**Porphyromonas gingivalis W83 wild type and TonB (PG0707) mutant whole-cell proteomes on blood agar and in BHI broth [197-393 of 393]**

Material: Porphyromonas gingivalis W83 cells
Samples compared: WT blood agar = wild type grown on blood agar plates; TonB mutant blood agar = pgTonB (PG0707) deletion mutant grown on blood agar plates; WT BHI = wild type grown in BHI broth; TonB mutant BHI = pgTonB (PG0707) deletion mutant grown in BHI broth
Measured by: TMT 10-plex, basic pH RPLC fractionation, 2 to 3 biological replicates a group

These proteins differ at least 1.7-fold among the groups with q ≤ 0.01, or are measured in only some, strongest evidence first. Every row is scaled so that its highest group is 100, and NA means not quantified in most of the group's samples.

ClbS/DfsB family four-helix bundle protein (PG_1001): WT blood agar = 28, TonB mutant blood agar = 64, WT BHI = 34, TonB mutant BHI = 100; ThiJ/PfpI family protein (PG_0634): WT blood agar = 36, TonB mutant blood agar = 100, WT BHI = 44, TonB mutant BHI = 80; D-lysine 5,6-aminomutase, alpha subunit (kamD): WT blood agar = 51, TonB mutant blood agar = 36, WT BHI = 100, TonB mutant BHI = 35; LTD domain-containing protein (PG_0569): WT blood agar = 65, TonB mutant blood agar = 39, WT BHI = 100, TonB mutant BHI = 33; Restriction endonuclease type I HsdR N-terminal domain-containing protein (PG_1591): WT blood agar = 100, TonB mutant blood agar = 50, WT BHI = 92, TonB mutant BHI = 38; Transketolase (tkt): WT blood agar = 39, TonB mutant blood agar = 100, WT BHI = 38, TonB mutant BHI = 95; Macro domain-containing protein PG1779 (PG_1779): WT blood agar = 42, TonB mutant blood agar = 98, WT BHI = 38, TonB mutant BHI = 100; DNA-binding protein, histone-like family (PG_2040): WT blood agar = 40, TonB mutant blood agar = 100, WT BHI = 36, TonB mutant BHI = 90; Tyrosine--tRNA ligase (tyrS): WT blood agar = 39, TonB mutant blood agar = 100, WT BHI = 43, TonB mutant BHI = 96; DUF2891 domain-containing protein (PG_0768): WT blood agar = 56, TonB mutant blood agar = 28, WT BHI = 100, TonB mutant BHI = 43; Ribonuclease 3 (rnc): WT blood agar = 89, TonB mutant blood agar = 34, WT BHI = 100, TonB mutant BHI = 35; TPR domain protein (PG_0300): WT blood agar = 100, TonB mutant blood agar = 30, WT BHI = 85, TonB mutant BHI = 34; Oxidoreductase, putative (PG_0430): WT blood agar = 30, TonB mutant blood agar = 100, WT BHI = 47, TonB mutant BHI = 76; Uracil-DNA glycosylase (ung): WT blood agar = 31, TonB mutant blood agar = 100, WT BHI = 38, TonB mutant BHI = 82; Peptidylarginine deiminase (PG_1424): WT blood agar = 95, TonB mutant blood agar = 39, WT BHI = 100, TonB mutant BHI = 47; Long-chain-fatty-acid--CoA ligase, putative (PG_1145): WT blood agar = 100, TonB mutant blood agar = 42, WT BHI = 88, TonB mutant BHI = 41; Coenzyme A transferase, beta subunit (PG_1075): WT blood agar = 27, TonB mutant blood agar = 92, WT BHI = 41, TonB mutant BHI = 100; Capsular polysacharride biosynthesis gene, putative (PG_0111): WT blood agar = 88, TonB mutant blood agar = 39, WT BHI = 100, TonB mutant BHI = 41; Oxidoreductase, short chain dehydrogenase/reductase family (PG_2069): WT blood agar = 36, TonB mutant blood agar = 100, WT BHI = 38, TonB mutant BHI = 70; DNA-binding protein (PG_0246): WT blood agar = 35, TonB mutant blood agar = 100, WT BHI = 41, TonB mutant BHI = 82; Lipoprotein-releasing system ATP-binding protein LolD (lolD): WT blood agar = 40, TonB mutant blood agar = 87, WT BHI = 47, TonB mutant BHI = 100; Precorrin-3 methylase/precorrin-8X methylmutase (PG_0213): WT blood agar = 35, TonB mutant blood agar = 95, WT BHI = 36, TonB mutant BHI = 100; Extracellular protease, putative (PG_0553): WT blood agar = 96, TonB mutant blood agar = 28, WT BHI = 100, TonB mutant BHI = 57; DNA-binding response regulator, LuxR family (PG_1431): WT blood agar = 87, TonB mutant blood agar = 34, WT BHI = 100, TonB mutant BHI = 51; Valine--tRNA ligase (valS): WT blood agar = 40, TonB mutant blood agar = 71, WT BHI = 48, TonB mutant BHI = 100.
Putative auto-transporter adhesin head GIN domain-containing protein (PG_0421): WT blood agar = 100, TonB mutant blood agar = 42, WT BHI = 73, TonB mutant BHI = 37; Mannosyltransferase (PG_0129): WT blood agar = 36, TonB mutant blood agar = 82, WT BHI = 41, TonB mutant BHI = 100; Nitroreductase family protein (PG_0660): WT blood agar = 100, TonB mutant blood agar = 40, WT BHI = 98, TonB mutant BHI = 47; Ribonuclease BN, putative (PG_0958): WT blood agar = 100, TonB mutant blood agar = 34, WT BHI = 96, TonB mutant BHI = 49; ABC transporter, permease protein, putative (PG_0280): WT blood agar = 100, TonB mutant blood agar = 29, WT BHI = 98, TonB mutant BHI = 59; GLPGLI family protein (PG_1492): WT blood agar = 75, TonB mutant blood agar = 38, WT BHI = 100, TonB mutant BHI = 39; TatD family protein (PG_0199): WT blood agar = 95, TonB mutant blood agar = 40, WT BHI = 100, TonB mutant BHI = 38; Purple acid phosphatase (PG_0344): WT blood agar = 91, TonB mutant blood agar = 35, WT BHI = 100, TonB mutant BHI = 44; Chaperone protein DnaJ (dnaJ): WT blood agar = 49, TonB mutant blood agar = 97, WT BHI = 39, TonB mutant BHI = 100; AcrB/AcrD/AcrF family protein (PG_0540): WT blood agar = 100, TonB mutant blood agar = 45, WT BHI = 36, TonB mutant BHI = 46; Phosphopantothenoylcysteine decarboxylase/phosphopantothenate--cysteine ligase (coaBC): WT blood agar = 43, TonB mutant blood agar = 77, WT BHI = 40, TonB mutant BHI = 100; Hexapeptide transferase family protein (PG_0002): WT blood agar = 100, TonB mutant blood agar = 53, WT BHI = 73, TonB mutant BHI = 38; Succinate dehydrogenase/fumarate reductase cytochrome b subunit (PG_1616): WT blood agar = 100, TonB mutant blood agar = 35, WT BHI = 71, TonB mutant BHI = 42; YfhO family protein (PG_2022): WT blood agar = 100, TonB mutant blood agar = 42, WT BHI = 82, TonB mutant BHI = 36; Large ribosomal subunit protein uL30 (rpmD): WT blood agar = 36, TonB mutant blood agar = 96, WT BHI = 46, TonB mutant BHI = 100; Outer membrane lipoprotein carrier protein LolA (PG_1635): WT blood agar = 42, TonB mutant blood agar = 100, WT BHI = 39, TonB mutant BHI = 92; Guanylate kinase (gmk): WT blood agar = 100, TonB mutant blood agar = 43, WT BHI = 98, TonB mutant BHI = 42; PolyA polymerase family protein (PG_0801): WT blood agar = 39, TonB mutant blood agar = 100, WT BHI = 42, TonB mutant BHI = 95; dTTP/UTP pyrophosphatase (maf): WT blood agar = 34, TonB mutant blood agar = 100, WT BHI = 33, TonB mutant BHI = 92; Acyl carrier protein (acpP): WT blood agar = 91, TonB mutant blood agar = 38, WT BHI = 100, TonB mutant BHI = 50; DNA protection during starvation protein (dps): WT blood agar = 100, TonB mutant blood agar = 39, WT BHI = 88, TonB mutant BHI = 44; HlyD family secretion protein (PG_0093): WT blood agar = 100, TonB mutant blood agar = 49, WT BHI = 89, TonB mutant BHI = 39; Glycerol-3-phosphate dehydrogenase (gpsA): WT blood agar = 100, TonB mutant blood agar = 45, WT BHI = 82, TonB mutant BHI = 41; DUF4292 domain-containing protein (PG_0955): WT blood agar = 35, TonB mutant blood agar = 100, WT BHI = 39, TonB mutant BHI = 90; Secretion system C-terminal sorting domain-containing protein (PG_0654): WT blood agar = 100, TonB mutant blood agar = 54, WT BHI = 77, TonB mutant BHI = 35.
YtxH domain-containing protein (PG_2050): WT blood agar = 68, TonB mutant blood agar = 43, WT BHI = 100, TonB mutant BHI = 34; V-type ATPase, subunit B (atpB): WT blood agar = 41, TonB mutant blood agar = 100, WT BHI = 36, TonB mutant BHI = 75; Gliding motility protein GldL-like N-terminal domain-containing protein (PG_0289): WT blood agar = 39, TonB mutant blood agar = 100, WT BHI = 39, TonB mutant BHI = 77; Glycine--tRNA ligase (glyS): WT blood agar = 44, TonB mutant blood agar = 100, WT BHI = 41, TonB mutant BHI = 82; Large ribosomal subunit protein uL14 (rplN): WT blood agar = 41, TonB mutant blood agar = 79, WT BHI = 50, TonB mutant BHI = 100; Quinolinate synthase (nadA): WT blood agar = 42, TonB mutant blood agar = 100, WT BHI = 52, TonB mutant BHI = 92; Probable dual-specificity RNA methyltransferase RlmN (rlmN): WT blood agar = 38, TonB mutant blood agar = 100, WT BHI = 38, TonB mutant BHI = 74; Nucleotidyl transferase AbiEii/AbiGii toxin family protein (PG_0848): WT blood agar = 100, TonB mutant blood agar = 42, WT BHI = 80, TonB mutant BHI = 56; PDZ domain protein (PG_1726): WT blood agar = 44, TonB mutant blood agar = 100, WT BHI = 47, TonB mutant BHI = 87; dTDP-4-dehydrorhamnose 3,5-epimerase (rfbC): WT blood agar = 43, TonB mutant blood agar = 100, WT BHI = 41, TonB mutant BHI = 85; Conserved domain protein (PG_2096): WT blood agar = 100, TonB mutant blood agar = 33, WT BHI = 74, TonB mutant BHI = 44; dTDP-4-dehydrorhamnose reductase (rfbD): WT blood agar = 100, TonB mutant blood agar = 39, WT BHI = 89, TonB mutant BHI = 33; AAA domain-containing protein (PG_0547): WT blood agar = 36, TonB mutant blood agar = 100, WT BHI = 37, TonB mutant BHI = 77; Orotidine 5'-phosphate decarboxylase (pyrF): WT blood agar = 91, TonB mutant blood agar = 43, WT BHI = 100, TonB mutant BHI = 43; Outer membrane lipoprotein Omp28 (omp28): WT blood agar = 75, TonB mutant blood agar = 37, WT BHI = 100, TonB mutant BHI = 44; Phenylalanine--tRNA ligase beta subunit (pheT): WT blood agar = 43, TonB mutant blood agar = 100, WT BHI = 51, TonB mutant BHI = 91; Oligopeptide transporter, OPT family (PG_0444): WT blood agar = 89, TonB mutant blood agar = 59, WT BHI = 100, TonB mutant BHI = 38; Alkaline phosphatase, putative (PG_0890): WT blood agar = 100, TonB mutant blood agar = 52, WT BHI = 93, TonB mutant BHI = 44; Glutamine-dependent NAD(+) synthetase (nadE): WT blood agar = 50, TonB mutant blood agar = 100, WT BHI = 37, TonB mutant BHI = 83; Large ribosomal subunit protein bL28 (rpmB): WT blood agar = 90, TonB mutant blood agar = 37, WT BHI = 100, TonB mutant BHI = 41; Tryptophan--tRNA ligase (trpS): WT blood agar = 47, TonB mutant blood agar = 100, WT BHI = 42, TonB mutant BHI = 74; T9SS C-terminal target domain-containing protein (PG_1030): WT blood agar = 72, TonB mutant blood agar = 37, WT BHI = 100, TonB mutant BHI = 44; Aspartate 1-decarboxylase (panD): WT blood agar = 94, TonB mutant blood agar = 33, WT BHI = 100, TonB mutant BHI = 35; Signal peptide peptidase SppA, 67K type (sppA): WT blood agar = 99, TonB mutant blood agar = 48, WT BHI = 100, TonB mutant BHI = 41; HtrA protein (htrA): WT blood agar = 34, TonB mutant blood agar = 89, WT BHI = 41, TonB mutant BHI = 100.
Cell division protein FtsZ (ftsZ): WT blood agar = 46, TonB mutant blood agar = 100, WT BHI = 45, TonB mutant BHI = 86; Thymidine kinase (tdk): WT blood agar = 36, TonB mutant blood agar = 100, WT BHI = 46, TonB mutant BHI = 71; Glycosyl transferase, group 1 family protein (PG_1141): WT blood agar = 41, TonB mutant blood agar = 100, WT BHI = 36, TonB mutant BHI = 70; YicC family protein (PG_0513): WT blood agar = 100, TonB mutant blood agar = 47, WT BHI = 77, TonB mutant BHI = 37; Epimerase/reductase, putative (PG_1235): WT blood agar = 44, TonB mutant blood agar = 100, WT BHI = 44, TonB mutant BHI = 87; Protoporphyrinogen oxidase (PG_2159): WT blood agar = 38, TonB mutant blood agar = 79, WT BHI = 48, TonB mutant BHI = 100; Small ribosomal subunit protein uS5 (rpsE): WT blood agar = 35, TonB mutant blood agar = 100, WT BHI = 51, TonB mutant BHI = 72; ABC transporter, permease protein, putative (PG_0945): WT blood agar = 76, TonB mutant blood agar = 50, WT BHI = 100, TonB mutant BHI = 40; Ferredoxin, 4Fe-4S (PG_1813): WT blood agar = 36, TonB mutant blood agar = 100, WT BHI = 41, TonB mutant BHI = 92; Beta-hexosaminidase (nahA): WT blood agar = 90, TonB mutant blood agar = 45, WT BHI = 100, TonB mutant BHI = 46; DUF5117 domain-containing protein (PG_2029): WT blood agar = 100, TonB mutant blood agar = 41, WT BHI = 81, TonB mutant BHI = 49; Transcription termination/antitermination protein NusA (nusA): WT blood agar = 52, TonB mutant blood agar = 100, WT BHI = 46, TonB mutant BHI = 100; Prolyl tripeptidyl peptidase (ptpA): WT blood agar = 96, TonB mutant blood agar = 43, WT BHI = 100, TonB mutant BHI = 43; SIMPL domain-containing protein (PG_0356): WT blood agar = 100, TonB mutant blood agar = 56, WT BHI = 100, TonB mutant BHI = 44; Methionine aminopeptidase (map): WT blood agar = 65, TonB mutant blood agar = 100, WT BHI = 40, TonB mutant BHI = 83; Flavodoxin (PG_0804): WT blood agar = 97, TonB mutant blood agar = 49, WT BHI = 100, TonB mutant BHI = 43; Large ribosomal subunit protein bL9 (rplI): WT blood agar = 37, TonB mutant blood agar = 90, WT BHI = 47, TonB mutant BHI = 100; TonB-dependent receptor (PG_1006): WT blood agar = 96, TonB mutant blood agar = 39, WT BHI = 100, TonB mutant BHI = 55; Glyoxalase family protein (PG_1613): WT blood agar = 47, TonB mutant blood agar = 100, WT BHI = 46, TonB mutant BHI = 82; PD-(D/E)XK endonuclease-like domain-containing protein (PG_0517): WT blood agar = 95, TonB mutant blood agar = 40, WT BHI = 100, TonB mutant BHI = 61; CRISPR-associated protein, TM1814 family (PG_2020): WT blood agar = 84, TonB mutant blood agar = 36, WT BHI = 100, TonB mutant BHI = 55; PAS fold-4 domain-containing protein (PG_0712): WT blood agar = 100, TonB mutant blood agar = 57, WT BHI = 86, TonB mutant BHI = 45; Phosphatase, YrbI family (PG_0658): WT blood agar = 100, TonB mutant blood agar = 42, WT BHI = 94, TonB mutant BHI = 45; Potassium uptake protein TrkA (trkA): WT blood agar = 100, TonB mutant blood agar = 49, WT BHI = 87, TonB mutant BHI = 45; Minor fimbrium subunit Mfa1 C-terminal domain-containing protein (PG_1881): WT blood agar = 71, TonB mutant blood agar = 38, WT BHI = 100, TonB mutant BHI = 41.
TPR domain protein (PG_1651): WT blood agar = 50, TonB mutant blood agar = 100, WT BHI = 46, TonB mutant BHI = 89; Conserved domain protein (PG_2094): WT blood agar = 95, TonB mutant blood agar = 40, WT BHI = 100, TonB mutant BHI = 40; Acyl-CoA dehydrogenase, short-chain specific (acdA): WT blood agar = 63, TonB mutant blood agar = 45, WT BHI = 100, TonB mutant BHI = 46; AAA family ATPase (PG_1860): WT blood agar = 100, TonB mutant blood agar = 51, WT BHI = 89, TonB mutant BHI = 45; Beta-eliminating lyase (PG_1401): WT blood agar = 41, TonB mutant blood agar = 100, WT BHI = 50, TonB mutant BHI = 88; Ribose-phosphate pyrophosphokinase (prs): WT blood agar = 100, TonB mutant blood agar = 61, WT BHI = 83, TonB mutant BHI = 39; THUMP domain-containing protein (PG_1362): WT blood agar = 40, TonB mutant blood agar = 100, WT BHI = 38, TonB mutant BHI = 94; dTDP-glucose 4,6-dehydratase (rfbB): WT blood agar = 47, TonB mutant blood agar = 100, WT BHI = 44, TonB mutant BHI = 80; Dihydropteroate synthase (folP): WT blood agar = 47, TonB mutant blood agar = 99, WT BHI = 47, TonB mutant BHI = 100; Pyruvate-flavodoxin oxidoreductase (PG_0548): WT blood agar = 43, TonB mutant blood agar = 100, WT BHI = 47, TonB mutant BHI = 77; Alanine dehydrogenase (PG_0515): WT blood agar = 48, TonB mutant blood agar = 100, WT BHI = 44, TonB mutant BHI = 98; Sua5/YciO/YrdC/YwlC family protein (PG_1690): WT blood agar = 100, TonB mutant blood agar = 45, WT BHI = 84, TonB mutant BHI = 50; Mce/MlaD domain-containing protein (PG_1049): WT blood agar = 100, TonB mutant blood agar = 47, WT BHI = 96, TonB mutant BHI = 48; 8-amino-7-oxononanoate synthase (bioF-3): WT blood agar = 100, TonB mutant blood agar = 41, WT BHI = 90, TonB mutant BHI = 60; Modification methylase, HemK family (PG_0156): WT blood agar = 50, TonB mutant blood agar = 92, WT BHI = 48, TonB mutant BHI = 100; Adenylate kinase (adk): WT blood agar = 44, TonB mutant blood agar = 92, WT BHI = 53, TonB mutant BHI = 100; Phosphate transporter (PG_1961): WT blood agar = 100, TonB mutant blood agar = 41, WT BHI = 79, TonB mutant BHI = 47; Probable transaldolase (tal): WT blood agar = 98, TonB mutant blood agar = 49, WT BHI = 100, TonB mutant BHI = 56; Elongation factor Tu (tuf): WT blood agar = 49, TonB mutant blood agar = 93, WT BHI = 55, TonB mutant BHI = 100; Alanine--tRNA ligase (alaS): WT blood agar = 48, TonB mutant blood agar = 96, WT BHI = 57, TonB mutant BHI = 100; Mannose-1-phosphate guanylyltransferase (manC): WT blood agar = 53, TonB mutant blood agar = 97, WT BHI = 49, TonB mutant BHI = 100; Glycosyl transferase, group 1 family protein (PG_1682): WT blood agar = 45, TonB mutant blood agar = 61, WT BHI = 42, TonB mutant BHI = 100; Small ribosomal subunit protein uS10 (rpsJ): WT blood agar = 81, TonB mutant blood agar = 44, WT BHI = 100, TonB mutant BHI = 53; Gingipain domain-containing protein (PG_0026): WT blood agar = 50, TonB mutant blood agar = 100, WT BHI = 50, TonB mutant BHI = 88; Ribosomal RNA small subunit methyltransferase H (rsmH): WT blood agar = 45, TonB mutant blood agar = 81, WT BHI = 46, TonB mutant BHI = 100.
ATP-dependent DNA helicase RecQ (recQ-1): WT blood agar = 50, TonB mutant blood agar = 100, WT BHI = 50, TonB mutant BHI = 91; Pyruvate, phosphate dikinase (ppdK): WT blood agar = 49, TonB mutant blood agar = 94, WT BHI = 50, TonB mutant BHI = 100; Immunoreactive 84 kDa antigen PG93 (PG_1604): WT blood agar = 94, TonB mutant blood agar = 45, WT BHI = 100, TonB mutant BHI = 43; Glycosyl transferase, group 2 family protein (PG_0264): WT blood agar = 44, TonB mutant blood agar = 100, WT BHI = 49, TonB mutant BHI = 83; Endolytic murein transglycosylase (mltG): WT blood agar = 85, TonB mutant blood agar = 61, WT BHI = 100, TonB mutant BHI = 45; Pyridoxal phosphate homeostasis protein (PG_2126): WT blood agar = 54, TonB mutant blood agar = 89, WT BHI = 43, TonB mutant BHI = 100; DUF3127 domain-containing protein (PG_2086): WT blood agar = 90, TonB mutant blood agar = 60, WT BHI = 100, TonB mutant BHI = 46; asparagine synthase (glutamine-hydrolyzing) (PG_1136): WT blood agar = 100, TonB mutant blood agar = 53, WT BHI = 82, TonB mutant BHI = 42; Type III pantothenate kinase (coaX): WT blood agar = 53, TonB mutant blood agar = 100, WT BHI = 46, TonB mutant BHI = 74; Thioredoxin reductase (trxB): WT blood agar = 100, TonB mutant blood agar = 45, WT BHI = 95, TonB mutant BHI = 46; Electron transfer flavoprotein, beta subunit (etfB-1): WT blood agar = 74, TonB mutant blood agar = 44, WT BHI = 100, TonB mutant BHI = 55; UDP-N-acetyl-D-mannosaminuronic acid dehydrogenase (epsD): WT blood agar = 44, TonB mutant blood agar = 100, WT BHI = 57, TonB mutant BHI = 99; Polyprenyl synthetase (PG_1998): WT blood agar = 50, TonB mutant blood agar = 100, WT BHI = 54, TonB mutant BHI = 95; Lipoprotein, putative (PG_0698): WT blood agar = 100, TonB mutant blood agar = 52, WT BHI = 95, TonB mutant BHI = 43; L-lactate permease (PG_1340): WT blood agar = 97, TonB mutant blood agar = 44, WT BHI = 100, TonB mutant BHI = 52; 4-hydroxybutyrate CoA-transferase (abfT-2): WT blood agar = 81, TonB mutant blood agar = 50, WT BHI = 100, TonB mutant BHI = 44; Long-chain-fatty-acid--CoA ligase, putative (PG_1829): WT blood agar = 100, TonB mutant blood agar = 49, WT BHI = 93, TonB mutant BHI = 61; Methylmalonyl-CoA decarboxylase, alpha subunit (mmdA): WT blood agar = 54, TonB mutant blood agar = 100, WT BHI = 48, TonB mutant BHI = 97; Phosphoserine phosphatase (serB): WT blood agar = 100, TonB mutant blood agar = 53, WT BHI = 72, TonB mutant BHI = 45; 6,7-dimethyl-8-ribityllumazine synthase (ribH): WT blood agar = 100, TonB mutant blood agar = 59, WT BHI = 76, TonB mutant BHI = 45; DNA repair protein RecN (recN): WT blood agar = 45, TonB mutant blood agar = 86, WT BHI = 53, TonB mutant BHI = 100; Aldose 1-epimerase (galM): WT blood agar = 100, TonB mutant blood agar = 51, WT BHI = 79, TonB mutant BHI = 45; Lipoprotein protein, putative (PG_1215): WT blood agar = 48, TonB mutant blood agar = 100, WT BHI = 48, TonB mutant BHI = 89; Conserved domain protein (PG_0149): WT blood agar = 88, TonB mutant blood agar = 45, WT BHI = 100, TonB mutant BHI = 53; B3/B4 tRNA-binding domain-containing protein (PG_0789): WT blood agar = 100, TonB mutant blood agar = 60, WT BHI = 96, TonB mutant BHI = 50.
Transcription termination/antitermination protein NusG (nusG): WT blood agar = 100, TonB mutant blood agar = 54, WT BHI = 98, TonB mutant BHI = 54; Superoxide dismutase [Mn/Fe] (sodB): WT blood agar = 100, TonB mutant blood agar = 47, WT BHI = 81, TonB mutant BHI = 53; Ribosome-recycling factor (frr): WT blood agar = 48, TonB mutant blood agar = 85, WT BHI = 48, TonB mutant BHI = 100; Peptidyl-prolyl cis-trans isomerase (slyD): WT blood agar = 97, TonB mutant blood agar = 57, WT BHI = 100, TonB mutant BHI = 54; Sensor histidine kinase (PG_0052): WT blood agar = 100, TonB mutant blood agar = 46, WT BHI = 95, TonB mutant BHI = 59; NADP-dependent malic enzyme (maeB): WT blood agar = 50, TonB mutant blood agar = 100, WT BHI = 47, TonB mutant BHI = 78; AP endonuclease domain protein (PG_1402): WT blood agar = 50, TonB mutant blood agar = 88, WT BHI = 49, TonB mutant BHI = 100; Fe-S cluster assembly protein SufD (PG_0259): WT blood agar = 51, TonB mutant blood agar = 90, WT BHI = 51, TonB mutant BHI = 100; Elongation factor G (fusA): WT blood agar = 47, TonB mutant blood agar = 79, WT BHI = 49, TonB mutant BHI = 100; Uncharacterized protein (PG_0516): WT blood agar = 93, TonB mutant blood agar = 51, WT BHI = 100, TonB mutant BHI = 53; Bacterial sugar transferase (PG_1135): WT blood agar = 92, TonB mutant blood agar = 57, WT BHI = 100, TonB mutant BHI = 46; ATP-dependent Clp protease, ATP-binding subunit ClpC (clpC): WT blood agar = 49, TonB mutant blood agar = 77, WT BHI = 49, TonB mutant BHI = 100; Uncharacterized protein (PG_1372): WT blood agar = 99, TonB mutant blood agar = 53, WT BHI = 100, TonB mutant BHI = 51; Methylmalonyl-CoA mutase small subunit (mutA): WT blood agar = 49, TonB mutant blood agar = 76, WT BHI = 92, TonB mutant BHI = 100; PhoH family protein (PG_1323): WT blood agar = 58, TonB mutant blood agar = 100, WT BHI = 54, TonB mutant BHI = 98; Aspartate ammonia-lyase (aspA): WT blood agar = 47, TonB mutant blood agar = 100, WT BHI = 49, TonB mutant BHI = 74; Signal recognition particle receptor FtsY (ftsY): WT blood agar = 53, TonB mutant blood agar = 84, WT BHI = 47, TonB mutant BHI = 100; Lipid-A-disaccharide synthase (lpxB): WT blood agar = 100, TonB mutant blood agar = 55, WT BHI = 73, TonB mutant BHI = 47; Large ribosomal subunit protein bL21 (rplU): WT blood agar = 85, TonB mutant blood agar = 52, WT BHI = 100, TonB mutant BHI = 59; Uncharacterized RNA methyltransferase PG_1095 (PG_1095): WT blood agar = 55, TonB mutant blood agar = 97, WT BHI = 50, TonB mutant BHI = 100; NAD-dependent 4-hydroxybutyrate dehydrogenase (4hbD): WT blood agar = 53, TonB mutant blood agar = 100, WT BHI = 59, TonB mutant BHI = 86; Capsular polysaccharide transport protein, putative (PG_0436): WT blood agar = 100, TonB mutant blood agar = 58, WT BHI = 93, TonB mutant BHI = 53; phospholipase D (PG_1291): WT blood agar = 94, TonB mutant blood agar = 50, WT BHI = 100, TonB mutant BHI = 49; UDP-glucose-6 dehydrogenase, putative (PG_1277): WT blood agar = 100, TonB mutant blood agar = 54, WT BHI = 65, TonB mutant BHI = 50; GMP synthase [glutamine-hydrolyzing] (guaA): WT blood agar = 54, TonB mutant blood agar = 100, WT BHI = 50, TonB mutant BHI = 83.
DNA gyrase subunit A (gyrA): WT blood agar = 56, TonB mutant blood agar = 89, WT BHI = 59, TonB mutant BHI = 100; DUF349 domain-containing protein (PG_1189): WT blood agar = 53, TonB mutant blood agar = 100, WT BHI = 53, TonB mutant BHI = 78; RagA protein (ragA): WT blood agar = 100, TonB mutant blood agar = 56, WT BHI = 94, TonB mutant BHI = 53; ABC transporter, ATP-binding protein (PG_1225): WT blood agar = 51, TonB mutant blood agar = 100, WT BHI = 54, TonB mutant BHI = 87; DedA family protein (PG_1952): WT blood agar = 90, TonB mutant blood agar = 58, WT BHI = 100, TonB mutant BHI = 53; 5'-nucleotidase family protein (PG_0171): WT blood agar = 52, TonB mutant blood agar = 100, WT BHI = 59, TonB mutant BHI = 97; Calcineurin-like phosphoesterase domain-containing protein (PG_0005): WT blood agar = 75, TonB mutant blood agar = 53, WT BHI = 100, TonB mutant BHI = 50; UDP-N-acetylenolpyruvoylglucosamine reductase (murB): WT blood agar = 58, TonB mutant blood agar = 100, WT BHI = 53, TonB mutant BHI = 93; GTPase HflX (hflX): WT blood agar = 51, TonB mutant blood agar = 100, WT BHI = 59, TonB mutant BHI = 73; Membrane protein, putative (PG_1335): WT blood agar = 89, TonB mutant blood agar = 53, WT BHI = 100, TonB mutant BHI = 67; GTP cyclohydrolase 1 type 2 homolog (PG_2043): WT blood agar = 52, TonB mutant blood agar = 100, WT BHI = 52, TonB mutant BHI = 85; DNA mismatch repair protein MutS (mutS): WT blood agar = 91, TonB mutant blood agar = 54, WT BHI = 100, TonB mutant BHI = 55; Glutamate--tRNA ligase (gltX): WT blood agar = 52, TonB mutant blood agar = 100, WT BHI = 60, TonB mutant BHI = 82; Hydrolase, carbon-nitrogen family (PG_0143): WT blood agar = 54, TonB mutant blood agar = 100, WT BHI = 58, TonB mutant BHI = 99; Histidine ammonia-lyase (hutH): WT blood agar = 87, TonB mutant blood agar = 66, WT BHI = 100, TonB mutant BHI = 53; Phospholipid/glycerol acyltransferase domain-containing protein (PG_0728): WT blood agar = 57, TonB mutant blood agar = 100, WT BHI = 58, TonB mutant BHI = 87; Aminoacyl-histidine dipeptidase (pepD-1): WT blood agar = 100, TonB mutant blood agar = 60, WT BHI = 84, TonB mutant BHI = 55; Peptidase, M49 family (PG_0317): WT blood agar = 100, TonB mutant blood agar = 59, WT BHI = 88, TonB mutant BHI = 57; DNA repair protein RadA (radA): WT blood agar = 100, TonB mutant blood agar = 57, WT BHI = 96, TonB mutant BHI = 58; RelA/SpoT family protein (PG_1648): WT blood agar = 100, TonB mutant blood agar = 58, WT BHI = 70, TonB mutant BHI = 56; Cysteine desulfurase (PG_0735): WT blood agar = 57, TonB mutant blood agar = 100, WT BHI = 61, TonB mutant BHI = 95; Uridylate kinase (pyrH): WT blood agar = 58, TonB mutant blood agar = 100, WT BHI = 86, TonB mutant BHI = 94.